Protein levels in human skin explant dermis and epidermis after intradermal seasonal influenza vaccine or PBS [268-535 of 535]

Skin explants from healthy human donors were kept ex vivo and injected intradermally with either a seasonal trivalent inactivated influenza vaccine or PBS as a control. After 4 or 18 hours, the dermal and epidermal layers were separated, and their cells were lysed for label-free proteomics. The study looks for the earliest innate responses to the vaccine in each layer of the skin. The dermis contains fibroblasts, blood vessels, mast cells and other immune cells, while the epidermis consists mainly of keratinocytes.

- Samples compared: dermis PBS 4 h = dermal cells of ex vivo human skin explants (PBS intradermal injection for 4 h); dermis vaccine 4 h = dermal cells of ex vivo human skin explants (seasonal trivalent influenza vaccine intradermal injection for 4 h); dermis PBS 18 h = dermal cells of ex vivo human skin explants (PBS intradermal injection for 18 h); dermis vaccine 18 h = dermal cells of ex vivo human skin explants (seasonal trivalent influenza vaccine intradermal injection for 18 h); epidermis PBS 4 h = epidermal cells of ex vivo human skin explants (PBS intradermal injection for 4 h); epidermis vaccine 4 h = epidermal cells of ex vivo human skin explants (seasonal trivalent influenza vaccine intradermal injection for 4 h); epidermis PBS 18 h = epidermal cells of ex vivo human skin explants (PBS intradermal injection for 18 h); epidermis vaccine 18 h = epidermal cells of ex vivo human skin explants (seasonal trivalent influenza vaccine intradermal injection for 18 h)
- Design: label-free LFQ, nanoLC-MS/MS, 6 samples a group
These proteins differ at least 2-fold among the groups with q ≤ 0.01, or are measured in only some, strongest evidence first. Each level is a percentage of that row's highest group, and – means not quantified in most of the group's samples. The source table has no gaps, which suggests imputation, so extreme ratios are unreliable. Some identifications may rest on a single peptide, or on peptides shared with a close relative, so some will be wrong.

symbol	description	dermis PBS 4 h	dermis vaccine 4 h	dermis PBS 18 h	dermis vaccine 18 h	epidermis PBS 4 h	epidermis vaccine 4 h	epidermis PBS 18 h	epidermis vaccine 18 h
HMOX1	Heme oxygenase 1	27	42	100	40	9	13	13	11
CLUH	Clustered mitochondria protein homolog	13	13	15	27	83	91	100	75
RAC1/RAC3/RAC2	Ras-related C3 botulinum toxin substrate 1	86	100	94	76	17	12	33	29
TWF1	Twinfilin-1	29	12	31	18	74	68	100	71
KRT15/KRT12	Keratin, type I cytoskeletal 15	7	11	41	91	100	92	73	81
C6orf132	Uncharacterized protein C6orf132	13	12	11	12	58	74	100	96
CEACAM1/CEACAM8/CEACAM5	Cell adhesion molecule CEACAM1	34	100	94	46	17	10	7	8
UBXN1	UBX domain-containing protein 1	13	16	12	12	89	38	57	100
OTUB1	Ubiquitin thioesterase OTUB1	17	27	26	17	100	67	87	72
PGM5	Phosphoglucomutase-like protein 5	96	100	76	45	10	11	10	14
FN1	Fibronectin	65	100	57	61	18	12	13	10
THY1	Thy-1 membrane glycoprotein	100	98	63	85	9	16	16	15
MPO	Myeloperoxidase	100	24	16	15	7	7	7	9
PSMC1	26S proteasome regulatory subunit 4	17	13	15	24	95	87	100	83
ORM1	Alpha-1-acid glycoprotein 1	100	71	94	60	16	10	14	10
PACSIN3	Protein kinase C and casein kinase substrate in neurons protein 3	12	17	11	21	92	65	100	71
PSME1	Proteasome activator complex subunit 1	65	80	100	89	30	22	32	31
CLIC2	Chloride intracellular channel protein 2	65	86	100	44	18	13	17	18
TOM1	Target of Myb1 membrane trafficking protein	13	41	12	8	88	60	67	100
SMU1	WD40 repeat-containing protein SMU1	78	100	81	57	16	24	15	22
RDH12	Retinol dehydrogenase 12	13	14	10	22	100	63	42	63
HRG	Histidine-rich glycoprotein	79	100	37	64	18	14	12	11
RNASE2	Non-secretory ribonuclease	100	96	50	49	17	19	15	21
SEPTIN11/SEPTIN6	Septin-11	45	46	100	49	10	13	14	10
CBR1	Carbonyl reductase [NADPH] 1	21	19	27	23	100	80	82	76
GNAI2	Guanine nucleotide-binding protein G(i) subunit alpha-2	100	87	75	82	11	13	14	15
ITIH2	Inter-alpha-trypsin inhibitor heavy chain H2	43	30	20	9	100	74	44	54
RPS18	Small ribosomal subunit protein uS13	11	8	19	20	58	100	50	78
EIF3B	Eukaryotic translation initiation factor 3 subunit B	28	33	34	16	100	74	90	96
TPP1	Tripeptidyl-peptidase 1	100	90	55	40	16	18	20	15
SARG	Specifically androgen-regulated gene protein	11	18	24	11	63	73	73	100
MAP1S	Microtubule-associated protein 1S	75	100	40	56	16	13	15	16
CDCP1	CUB domain-containing protein 1	14	31	22	29	80	91	75	100
FCGRT	IgG receptor FcRn large subunit p51	100	15	20	18	6	5	8	8
NDRG1	Protein NDRG1	10	15	32	27	66	29	100	72
LGALSL	Galectin-related protein	14	10	18	23	100	75	54	63
ISYNA1	Inositol-3-phosphate synthase 1	64	89	100	92	15	19	16	19
MACROH2A1/MACROH2A2	Core histone macro-H2A.1	97	100	51	42	12	18	9	11
ADD1/ADD2	Alpha-adducin	96	73	100	50	30	20	19	5
PPM1F	Protein phosphatase 1F	49	67	100	50	18	17	18	17
NDUFA8	NADH dehydrogenase [ubiquinone] 1 alpha subcomplex subunit 8	9	13	11	11	61	68	20	100
ESYT2	Extended synaptotagmin-2	73	87	73	100	18	25	16	12
HLA-DPB1	HLA class II histocompatibility antigen, DP beta 1 chain	87	91	100	65	14	11	13	11
RPL30	Large ribosomal subunit protein eL30	17	20	24	6	100	54	58	93
ACAD9	Complex I assembly factor ACAD9, mitochondrial	13	12	19	14	53	100	76	71
FDXR	NADPH:adrenodoxin oxidoreductase, mitochondrial	13	13	26	13	73	100	61	77
HNRNPF	Heterogeneous nuclear ribonucleoprotein F	21	16	14	11	92	79	43	100
USP9X/USP9Y	Ubiquitin carboxyl-terminal hydrolase 9X	82	78	100	68	24	23	28	25
LAMA5	Laminin subunit alpha-5	30	33	100	55	13	22	19	15
TOLLIP	Toll-interacting protein	30	24	21	20	100	98	84	73
SUB1	Activated RNA polymerase II transcriptional coactivator p15	18	19	11	22	100	49	62	78
ITGB4	Integrin beta-4	51	55	67	100	20	31	16	20
CLIP1	CAP-Gly domain-containing linker protein 1	12	14	24	13	66	40	48	100
VAT1	Synaptic vesicle membrane protein VAT-1 homolog	75	100	85	52	22	22	22	24
OSTF1	Osteoclast-stimulating factor 1	11	18	25	21	64	59	100	64
YAP1	Transcriptional coactivator YAP1	12	11	15	14	52	32	78	100
ENPEP	Glutamyl aminopeptidase	39	33	100	19	13	18	25	13
CHD4/CHD5	Chromodomain-helicase-DNA-binding protein 4	37	39	37	19	100	65	87	86
ATP6V1D	V-type proton ATPase subunit D	23	21	31	47	96	78	100	88
EHD4	EH domain-containing protein 4	95	89	100	82	25	22	14	32
TOM1L2	TOM1-like protein 2	9	14	10	12	62	47	100	69
RBM3	RNA-binding protein 3	10	7	8	14	100	43	38	49
HEXIM1	Protein HEXIM1	16	21	25	26	84	59	87	100
NGFR	Tumor necrosis factor receptor superfamily member 16	58	65	100	60	19	21	15	17
ANXA2/ANXA2P2	Annexin A2	99	100	79	77	37	23	29	29
DSG3	Desmoglein-3	12	8	10	35	74	20	60	100
SYTL1	Synaptotagmin-like protein 1	18	17	20	18	98	70	57	100
ARPC1A	Actin-related protein 2/3 complex subunit 1A	19	10	21	11	85	100	80	45
GPT	Alanine aminotransferase 1	16	20	19	23	59	90	100	83
HUWE1	E3 ubiquitin-protein ligase HUWE1	27	28	27	23	88	82	100	96
ILK	Scaffold protein ILK	45	100	73	40	9	21	17	9
RRAS	Ras-related protein R-Ras	28	100	53	15	15	20	12	9
GABPA	GA-binding protein alpha chain	78	100	80	97	19	20	28	27
PCYT1A/PCYT1B	Choline-phosphate cytidylyltransferase A	22	21	12	23	64	51	92	100
PDIA4	Protein disulfide-isomerase A4	46	100	93	53	17	22	25	25
CLU	Clusterin	39	71	100	68	19	14	13	13
PRDX2	Peroxiredoxin-2	62	100	75	66	20	12	15	12
MYLK	Myosin light chain kinase, smooth muscle	24	100	22	63	14	15	18	22
GOLGA2	Golgin subfamily A member 2	15	22	24	13	100	55	97	79
PPFIBP1	Liprin-beta-1	49	45	100	55	20	22	13	12
ALDH2	Aldehyde dehydrogenase, mitochondrial	27	16	17	17	100	77	78	94
CSTF2/CSTF2T	Cleavage stimulation factor subunit 2	16	20	18	13	73	58	94	100
RPLP0/RPLP0P6	Large ribosomal subunit protein uL10	29	24	35	23	84	100	94	76
DBNL	Drebrin-like protein	17	21	22	21	100	34	48	68
GGT5	Glutathione hydrolase 5 proenzyme	78	72	100	62	16	12	13	13
SSR1	Translocon-associated protein subunit alpha	91	86	69	100	40	6	31	46
GFUS	GDP-L-fucose synthase	13	18	14	17	56	68	100	36
SGSH	N-sulphoglucosamine sulphohydrolase	99	85	100	65	23	26	24	23
ZBTB7B	Zinc finger and BTB domain-containing protein 7B	17	20	40	30	100	82	60	87
EIF3K	Eukaryotic translation initiation factor 3 subunit K	7	14	38	25	36	65	100	13
COL17A1	Collagen alpha-1(XVII) chain	12	18	22	28	48	69	85	100
HSPA2	Heat shock-related 70 kDa protein 2	49	91	100	52	29	19	17	22
CYB5R1	NADH-cytochrome b5 reductase 1	18	15	30	18	100	52	64	63
GLG1	Golgi apparatus protein 1	76	100	80	65	25	24	28	26
TPPP3	Tubulin polymerization-promoting protein family member 3	8	20	25	21	100	27	46	75
ABLIM1	Actin-binding LIM protein 1	16	20	22	23	75	53	62	100
INF2	Inverted formin-2	64	63	100	42	12	15	15	15
EFTUD2	116 kDa U5 small nuclear ribonucleoprotein component	10	25	43	18	77	60	100	47
EIF5A/EIF5AL1/EIF5A2	Eukaryotic translation initiation factor 5A-1	15	19	21	18	78	60	100	83
PRDX3	Thioredoxin-dependent peroxide reductase, mitochondrial	82	100	77	64	23	19	21	22
ERMP1	Endoplasmic reticulum metallopeptidase 1	34	24	23	44	100	76	59	78
ABCF1	ATP-binding cassette sub-family F member 1	21	22	14	28	99	76	21	100
ANKRD35	Ankyrin repeat domain-containing protein 35	14	9	28	19	66	73	75	100
UNC45A	Protein unc-45 homolog A	26	21	20	28	76	100	84	69
SNX2	Sorting nexin-2	19	19	12	11	83	100	76	70
CAT	Catalase	100	95	71	53	35	23	36	31
ALDH4A1	Delta-1-pyrroline-5-carboxylate dehydrogenase, mitochondrial	12	17	25	33	88	59	77	100
ORM2	Alpha-1-acid glycoprotein 2	73	100	80	83	29	13	34	15
AP1M2	AP-1 complex subunit mu-2	23	42	37	33	86	100	74	83
RPS16	Small ribosomal subunit protein uS9	18	13	10	50	100	30	82	98
PSAT1	Phosphoserine aminotransferase	18	25	22	25	100	56	58	47
TWF2	Twinfilin-2	69	100	39	22	20	13	22	17
ETHE1	Persulfide dioxygenase ETHE1, mitochondrial	100	83	44	50	11	11	14	8
LUC7L2	Putative RNA-binding protein Luc7-like 2	13	17	18	12	100	20	68	43
TPD52L2	Tumor protein D54	11	17	18	17	80	17	26	100
TTLL12	Tubulin--tyrosine ligase-like protein 12	35	14	31	27	100	64	72	92
PLOD3	Multifunctional procollagen lysine hydroxylase and glycosyltransferase LH3	100	92	37	73	20	25	22	17
MCM3	DNA replication licensing factor MCM3	23	28	14	20	100	78	52	65
ACADS	Short-chain specific acyl-CoA dehydrogenase, mitochondrial	98	76	56	100	14	15	38	16
FHL1	Four and a half LIM domains protein 1	76	100	79	14	13	9	14	20
ADD3	Gamma-adducin	57	89	100	51	19	26	16	18
PDIA6	Protein disulfide-isomerase A6	100	88	96	81	18	13	26	15
SDC1	Syndecan-1	11	18	28	20	100	37	33	38
CD1B	T-cell surface glycoprotein CD1b	100	78	53	47	23	22	32	22
SYNJ2BP	Synaptojanin-2-binding protein	94	98	100	64	27	22	30	30
ANXA1	Annexin A1	72	100	93	83	33	34	33	29
APRT	Adenine phosphoribosyltransferase	25	32	32	21	70	100	87	80
CNDP2	Cytosolic non-specific dipeptidase	85	51	100	59	41	31	17	31
FKBP9	Peptidyl-prolyl cis-trans isomerase FKBP9	100	85	14	13	14	10	10	9
GUSB	Beta-glucuronidase	100	86	97	90	20	14	16	17
CGN	Cingulin	23	18	36	40	50	52	100	96
PGAM5	Serine/threonine-protein phosphatase PGAM5, mitochondrial	23	30	34	27	95	100	100	86
NHSL3	NHS-like protein 3	13	14	21	21	90	100	80	92
SPTAN1	Spectrin alpha chain, non-erythrocytic 1	63	69	100	89	31	29	36	24
TBXAS1	Thromboxane-A synthase	86	100	37	28	23	19	29	18
HMGCS1	Hydroxymethylglutaryl-CoA synthase, cytoplasmic	30	32	18	40	81	59	100	82
EIF2B2	Translation initiation factor eIF2B subunit beta	89	52	96	100	13	21	19	13
NHERF1	Na(+)/H(+) exchange regulatory cofactor NHE-RF1	12	28	34	46	79	74	100	79
MYO1G	Unconventional myosin-Ig	100	53	36	55	21	30	26	31
HIP1R	Huntingtin-interacting protein 1-related protein	28	22	26	25	37	78	100	90
KTN1	Kinectin	13	23	30	13	100	34	61	84
IQGAP2	Ras GTPase-activating-like protein IQGAP2	92	73	61	100	21	26	19	19
RPS25	Small ribosomal subunit protein eS25	17	19	12	12	77	22	73	100
ZC3H15	Zinc finger CCCH domain-containing protein 15	13	13	18	18	70	59	100	91
CD36	Platelet glycoprotein 4	100	62	67	99	27	23	24	26
SORD	Sorbitol dehydrogenase	22	27	27	25	100	68	83	91
FCGR2B/FCGR2C	Low affinity immunoglobulin gamma Fc region receptor II-b	100	62	28	34	23	16	23	23
ELOB	Elongin-B	11	9	31	38	56	38	100	71
CPVL	Probable serine carboxypeptidase CPVL	74	100	36	44	19	13	11	13
HSPA1B/HSPA1A	Heat shock 70 kDa protein 1B	24	47	46	32	100	93	100	100
ASL	Argininosuccinate lyase	100	90	81	79	25	30	37	23
IL1RN	Interleukin-1 receptor antagonist protein	15	24	15	19	100	56	70	66
MTDH	Protein LYRIC	100	44	64	66	25	18	26	30
ASS1	Argininosuccinate synthase	17	24	18	25	100	100	65	55
CKAP5	Cytoskeleton-associated protein 5	13	19	25	49	29	19	100	50
LRRC59	Leucine-rich repeat-containing protein 59	75	87	100	40	50	12	17	36
TOMM70	Mitochondrial import receptor subunit TOM70	21	17	22	17	100	51	45	55
ELF1	ETS-related transcription factor Elf-1	20	23	37	23	100	67	75	62
PPIB	Peptidyl-prolyl cis-trans isomerase B	69	100	42	52	24	22	29	21
P3H3	Prolyl 3-hydroxylase 3	58	100	57	55	21	17	20	13
GLB1	Beta-galactosidase	74	89	100	56	31	55	35	44
SUMF2	Inactive C-alpha-formylglycine-generating enzyme 2	72	100	86	18	77	45	61	56
SCARB2	Lysosome membrane protein 2	71	83	100	90	25	23	31	22
PBXIP1	Pre-B-cell leukemia transcription factor-interacting protein 1	69	100	49	75	24	24	21	17
BPGM	Bisphosphoglycerate mutase	38	100	56	56	12	15	25	17
GOLGA4	Golgin subfamily A member 4	18	18	14	15	77	70	100	82
RAB27A	Ras-related protein Rab-27A	100	72	63	53	11	16	18	21
EEF2	Elongation factor 2	31	38	34	34	94	96	100	81
EEF1A1P5/EEF1A1/EEF1A2	Putative elongation factor 1-alpha-like 3	31	28	41	25	92	91	92	100
VWA5A	von Willebrand factor A domain-containing protein 5A	88	100	66	45	20	24	16	17
PSPC1	Paraspeckle component 1	13	22	19	18	96	59	60	100
HSPA12B	Heat shock 70 kDa protein 12B	64	100	54	48	16	30	17	25
DFFA	DNA fragmentation factor subunit alpha	17	19	22	25	64	31	69	100
CPPED1	Serine/threonine-protein phosphatase CPPED1	100	81	71	57	18	16	14	20
KIF5B	Kinesin-1 heavy chain	15	29	17	20	100	90	65	62
MNDA	Myeloid cell nuclear differentiation antigen	77	100	41	41	22	26	26	27
COLGALT1	Procollagen galactosyltransferase 1	90	100	95	18	23	44	33	25
ALDH1B1	Aldehyde dehydrogenase X, mitochondrial	100	69	90	80	23	23	25	23
PSMD1	26S proteasome non-ATPase regulatory subunit 1	14	32	27	22	99	76	100	98
ZC3H18	Zinc finger CCCH domain-containing protein 18	37	42	22	34	100	45	79	86
ARHGEF1	Rho guanine nucleotide exchange factor 1	100	73	51	65	18	27	26	26
HS1BP3	HCLS1-binding protein 3	49	34	27	33	95	89	100	77
RPS19	Small ribosomal subunit protein eS19	30	25	19	20	73	72	68	100
CEACAM6	Cell adhesion molecule CEACAM6	100	24	79	80	15	22	20	31
PARVA	Alpha-parvin	82	68	87	100	21	36	34	20
CBR3	Carbonyl reductase [NADPH] 3	28	41	59	41	100	76	85	73
DDX39B	Spliceosome RNA helicase DDX39B	33	40	25	14	100	76	70	83
LGALS3BP	Galectin-3-binding protein	81	100	56	81	32	29	13	25
TRA2A	Transformer-2 protein homolog alpha	20	26	33	40	89	54	43	100
PCBD1	Pterin-4-alpha-carbinolamine dehydratase	100	75	87	97	22	22	21	23
PBDC1	Protein PBDC1	28	22	15	54	56	65	100	53
OPLAH	5-oxoprolinase	52	34	21	65	84	85	100	90
CALU	Calumenin	20	17	25	23	53	79	71	100
TPRG1	Tumor protein p63-regulated gene 1 protein	24	42	37	32	84	100	78	72
ACSL1	Long-chain-fatty-acid--CoA ligase 1	18	15	58	39	57	97	72	100
CD9	CD9 antigen	52	100	73	97	29	28	24	21
CAVIN2	Caveolae-associated protein 2	51	100	89	88	24	21	29	33
GPX1	Glutathione peroxidase 1	50	100	90	47	20	20	20	24
PSAP	Prosaposin	43	100	52	47	23	17	19	19
TNPO1	Transportin-1	98	100	86	52	17	29	32	24
WBP11	WW domain-binding protein 11	33	27	38	29	77	57	95	100
TSSC4	U5 small nuclear ribonucleoprotein TSSC4	19	21	24	23	54	38	25	100
PAICS	Bifunctional phosphoribosylaminoimidazole carboxylase/phosphoribosylaminoimidazole succinocarboxamide synthetase	45	27	27	26	82	81	100	94
SUN1	SUN domain-containing protein 1	85	100	71	83	34	32	31	39
SELP	P-selectin	52	20	87	100	21	21	24	16
APOE	Apolipoprotein E	30	27	36	41	100	91	94	68
POGLUT3	Protein O-glucosyltransferase 3	83	100	30	28	19	30	18	24
ENDOU	Uridylate-specific endoribonuclease	19	19	23	30	100	66	55	35
PSMF1	Proteasome inhibitor PI31 subunit	27	23	36	39	70	100	57	100
RAB7A	Ras-related protein Rab-7a	20	34	29	24	80	78	100	84
KBTBD11	Kelch repeat and BTB domain-containing protein 11	57	100	65	45	29	22	21	29
USP15	Ubiquitin carboxyl-terminal hydrolase 15	40	25	41	37	75	77	85	100
RPS11	Small ribosomal subunit protein uS17	23	20	20	22	89	86	58	100
SCAMP3	Secretory carrier-associated membrane protein 3	28	33	62	37	91	100	72	86
RNASE3	Eosinophil cationic protein	100	49	72	62	35	42	32	19
BLVRB	Flavin reductase (NADPH)	83	100	69	83	38	25	28	27
EML2	Echinoderm microtubule-associated protein-like 2	23	20	26	21	93	90	100	46
SLIRP	SRA stem-loop-interacting RNA-binding protein, mitochondrial	20	26	40	18	100	52	34	69
MAB21L4	Protein mab-21-like 4	30	28	43	34	71	100	77	64
SEPTIN8	Septin-8	24	42	46	19	100	60	48	41
PSMC2	26S proteasome regulatory subunit 7	44	22	58	19	84	100	80	94
ARL8B	ADP-ribosylation factor-like protein 8B	54	53	33	22	91	100	91	94
DIAPH2	Protein diaphanous homolog 2	90	50	100	68	24	24	33	32
FIP1L1	Pre-mRNA 3'-end-processing factor FIP1	26	28	21	46	100	100	49	99
SARS1	Serine--tRNA ligase, cytoplasmic	27	34	46	41	100	80	90	79
RENBP	N-acylglucosamine 2-epimerase	100	88	66	57	32	57	34	33
AK4	Adenylate kinase 4, mitochondrial	35	27	23	30	77	100	99	88
PLS3/PLS1	Plastin-3	32	42	38	38	89	85	100	67
IGF2R	Cation-independent mannose-6-phosphate receptor	79	100	66	42	41	31	28	26
DYSF	Dysferlin	68	74	42	100	24	32	42	37
IFI35	Interferon-induced 35 kDa protein	100	87	60	77	22	57	42	66
TRIP6	Thyroid receptor-interacting protein 6	28	29	39	24	100	74	56	62
SLFN5	Schlafen family member 5	99	100	71	51	31	24	39	43
AGRN	Agrin	52	48	60	100	33	42	41	23
EPHX2	Bifunctional epoxide hydrolase 2	35	22	22	23	85	87	96	100
NAGLU	Alpha-N-acetylglucosaminidase	100	89	61	89	30	35	39	33
ETF1	Eukaryotic peptide chain release factor subunit 1	30	28	27	27	100	71	60	65
PRG2	Bone marrow proteoglycan	100	52	52	70	33	38	27	31
FUCA1	Tissue alpha-L-fucosidase	100	40	33	66	26	49	26	41
UBE2O	(E3-independent) E2 ubiquitin-conjugating enzyme	25	41	26	44	88	48	100	100
CORO7	Coronin-7	100	94	100	68	28	49	60	33
CTNNA1	Catenin alpha-1	33	28	56	50	78	76	100	68
HLA-A	HLA class I histocompatibility antigen, A alpha chain	68	71	100	77	53	30	38	48
FARSB	Phenylalanine--tRNA ligase beta subunit	44	23	40	38	60	100	84	89
GPD2	Glycerol-3-phosphate dehydrogenase, mitochondrial	40	33	39	39	93	100	85	83
HAAO	3-hydroxyanthranilate 3,4-dioxygenase	91	100	89	77	31	51	42	43
COTL1	Coactosin-like protein	99	100	56	44	42	28	32	37
LGALS3	Galectin-3	42	41	44	32	89	77	100	94
UFD1	Ubiquitin recognition factor in ER-associated degradation protein 1	32	25	29	57	100	83	89	65
SMAP2	Stromal membrane-associated protein 2	33	48	100	41	30	25	30	25
EIF4A1	Eukaryotic initiation factor 4A-I	40	42	45	28	82	74	100	88
EPX	Eosinophil peroxidase	100	78	61	67	32	42	31	29
TMEM63A	Mechanosensitive cation channel TMEM63A	100	42	49	54	27	36	53	28
CAP1	Adenylyl cyclase-associated protein 1	81	99	100	66	43	41	44	37
HPCAL1/HPCA/NCALD	Hippocalcin-like protein 1	64	99	100	49	37	47	29	30
PTK2	Focal adhesion kinase 1	81	100	77	85	28	47	41	31
RPSA	Small ribosomal subunit protein uS2	39	39	41	33	89	93	100	89
NUDT21	Cleavage and polyadenylation specificity factor subunit 5	46	28	39	33	91	100	84	70
BAG6	Large proline-rich protein BAG6	61	79	100	80	32	34	42	29
SOWAHC	Ankyrin repeat domain-containing protein SOWAHC	39	40	30	51	96	91	88	100
PES1	Pescadillo homolog	84	70	92	100	33	55	36	40
CDC37	Hsp90 co-chaperone Cdc37	52	50	100	75	33	34	31	33
MYH9	Myosin-9	100	86	97	96	39	40	43	39
GBP1	Guanylate-binding protein 1	94	66	100	89	33	41	33	39
CCNY	Cyclin-Y	75	57	64	100	35	53	39	41
RBM10	RNA-binding protein 10	36	37	41	43	100	70	64	60
HLA-B	HLA class I histocompatibility antigen, B alpha chain	69	64	100	94	47	50	46	40
PRDX6	Peroxiredoxin-6	74	100	80	72	58	46	54	48